== Polar metabolites in lungs of male and female C3H/HeN and C57BL/6 mice given aurothioglucose or saline under hyperoxia or room air (HILIC positive mode) ==

Adult mice of two inbred strains, both sexes, received a single intraperitoneal injection of saline or aurothioglucose, then breathed room air or more than 95% oxygen for several days before their lungs were taken for untargeted metabolomics. Aurothioglucose is a gold-containing drug that irreversibly inhibits thioredoxin reductase 1 and has been reported to preserve reduced glutathione and lessen hyperoxic lung injury. Breathing near-pure oxygen generates excess reactive oxygen species and injures the lung.

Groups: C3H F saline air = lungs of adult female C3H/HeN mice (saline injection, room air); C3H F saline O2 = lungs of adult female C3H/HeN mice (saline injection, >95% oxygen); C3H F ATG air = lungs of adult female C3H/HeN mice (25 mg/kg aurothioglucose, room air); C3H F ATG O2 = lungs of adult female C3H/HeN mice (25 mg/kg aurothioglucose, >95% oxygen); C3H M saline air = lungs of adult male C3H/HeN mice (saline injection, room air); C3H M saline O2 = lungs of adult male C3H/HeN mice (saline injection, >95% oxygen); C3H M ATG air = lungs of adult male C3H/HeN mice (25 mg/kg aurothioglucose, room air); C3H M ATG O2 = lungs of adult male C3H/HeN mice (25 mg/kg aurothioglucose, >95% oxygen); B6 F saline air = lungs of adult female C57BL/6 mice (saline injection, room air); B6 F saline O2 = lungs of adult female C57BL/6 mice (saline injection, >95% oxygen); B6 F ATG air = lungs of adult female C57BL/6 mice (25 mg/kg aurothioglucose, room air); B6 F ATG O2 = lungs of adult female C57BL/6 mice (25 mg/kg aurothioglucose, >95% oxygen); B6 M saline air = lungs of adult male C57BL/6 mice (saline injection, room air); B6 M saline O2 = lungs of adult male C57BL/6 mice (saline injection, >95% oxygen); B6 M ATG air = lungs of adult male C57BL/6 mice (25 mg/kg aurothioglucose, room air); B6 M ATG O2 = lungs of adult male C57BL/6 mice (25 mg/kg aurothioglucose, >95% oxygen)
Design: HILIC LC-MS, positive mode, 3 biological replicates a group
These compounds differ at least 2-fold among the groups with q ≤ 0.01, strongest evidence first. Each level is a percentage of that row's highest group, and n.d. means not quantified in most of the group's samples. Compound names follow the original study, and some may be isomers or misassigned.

compound	C3H F saline air	C3H F saline O2	C3H F ATG air	C3H F ATG O2	C3H M saline air	C3H M saline O2	C3H M ATG air	C3H M ATG O2	B6 F saline air	B6 F saline O2	B6 F ATG air	B6 F ATG O2	B6 M saline air	B6 M saline O2	B6 M ATG air	B6 M ATG O2
Phenylethylamine	23	2	13	4	3	2	3	<1	15	3	10	3	83	2	100	3
Hippuric acid	63	31	72	51	4	4	3	4	53	4	100	23	3	4	4	4
Pantothenic acid	29	47	23	70	21	20	15	22	42	85	46	62	40	79	44	100
Dimethylbenzimidazole	55	27	42	47	1	7	5	4	100	5	75	14	5	6	7	6
Xanthine	58	25	75	30	43	32	38	29	77	11	85	19	85	24	100	32
1-Methylhistidine	19	36	15	34	29	44	27	44	17	48	24	42	25	69	28	100
Guanidoacetic acid	66	39	62	100	70	52	57	74	29	18	36	15	44	18	38	17
Trigonelline	60	37	45	53	56	21	61	27	88	15	74	26	99	14	100	33
Glycerophosphocholine	79	31	69	58	60	44	54	42	85	19	91	20	83	42	100	41
N-Acetylphenylalanine	17	31	11	8	24	12	11	13	11	100	8	52	18	20	14	25
N-Acetylneuraminic acid	50	36	70	31	54	37	51	28	96	40	100	43	71	30	72	34
Anserine	34	15	25	26	26	25	19	38	35	13	74	16	72	27	100	47
5-Hydroxyindoleacetic acid	79	30	81	40	38	18	15	22	100	70	84	41	56	40	82	49
S-Adenosylhomocysteine	52	34	43	40	58	34	49	33	53	30	49	31	78	27	100	34
Allantoin	19	18	17	19	11	12	9	12	20	100	20	35	20	20	21	17
Kynurenine	80	40	98	42	26	25	20	19	78	100	88	82	44	52	54	70
Glutamine	49	68	51	62	41	37	40	33	55	71	63	72	62	95	59	100
Histidine	44	66	48	54	45	45	41	39	33	100	42	72	39	74	45	75
CAR 2:0	46	26	47	41	41	35	36	35	30	21	100	23	70	32	71	53
Uric acid	69	24	57	26	57	21	59	25	35	37	80	55	88	26	100	14
2-Glycerophosphoric acid	48	23	47	29	45	29	31	32	62	17	54	24	100	34	75	33
Phenylalanine	40	64	52	51	39	40	40	35	35	100	60	80	40	61	44	62
Serotonin	35	31	25	21	54	33	36	38	93	38	53	100	60	43	96	56
Hypoxanthine	56	50	72	82	37	50	38	55	70	32	75	58	85	84	77	100
Aminoadipic acid	35	25	26	37	35	34	31	46	97	26	100	27	82	52	73	94
Sphinganine	34	33	35	42	34	51	36	60	27	100	44	72	59	74	72	82
Proline	70	61	73	89	100	65	71	73	39	91	62	89	71	54	55	85
Inosine	79	52	92	82	37	40	48	51	62	34	88	54	78	100	78	100
gamma-Linolenic acid	33	37	53	38	45	51	56	55	30	61	32	45	70	100	95	88
Uracil	60	65	71	80	56	66	57	65	72	27	87	58	100	70	99	90
Creatinine	38	35	26	35	39	22	28	24	35	100	38	31	28	26	32	29
N6,N6,N6-Trimethyllysine	35	29	38	34	44	42	38	54	30	22	40	37	100	41	59	54
Hypotaurine	100	57	100	72	90	78	72	72	64	34	97	72	84	53	65	54
Indole	46	79	58	54	47	48	47	43	48	85	63	100	45	59	51	67
CAR 12:0	50	48	31	74	87	39	72	40	44	59	28	67	100	36	100	48
Lysine	38	57	41	49	45	40	42	44	33	100	41	57	38	45	44	59
Methyl jasmonate	49	93	53	100	66	95	53	90	50	79	43	78	71	70	77	72
Glucosamine	100	63	67	62	89	72	96	97	64	50	61	55	77	52	93	41
Tryptophan	52	100	64	64	56	56	52	53	49	82	61	95	47	65	53	76

Xanthine is lower in every hyperoxia group than in the matching room-air group, and glycerophosphocholine and trigonelline mostly fall too, while pantothenic acid rises in most groups. Hippuric acid, a gut-microbial product, stays at 3–4% of its maximum in every male group but is generally much higher in females of both strains, and dimethylbenzimidazole shows a similar female bias in room air; such compounds may reflect gut flora or diet rather than lung metabolism. Whole lung contains blood, so circulating metabolites contribute.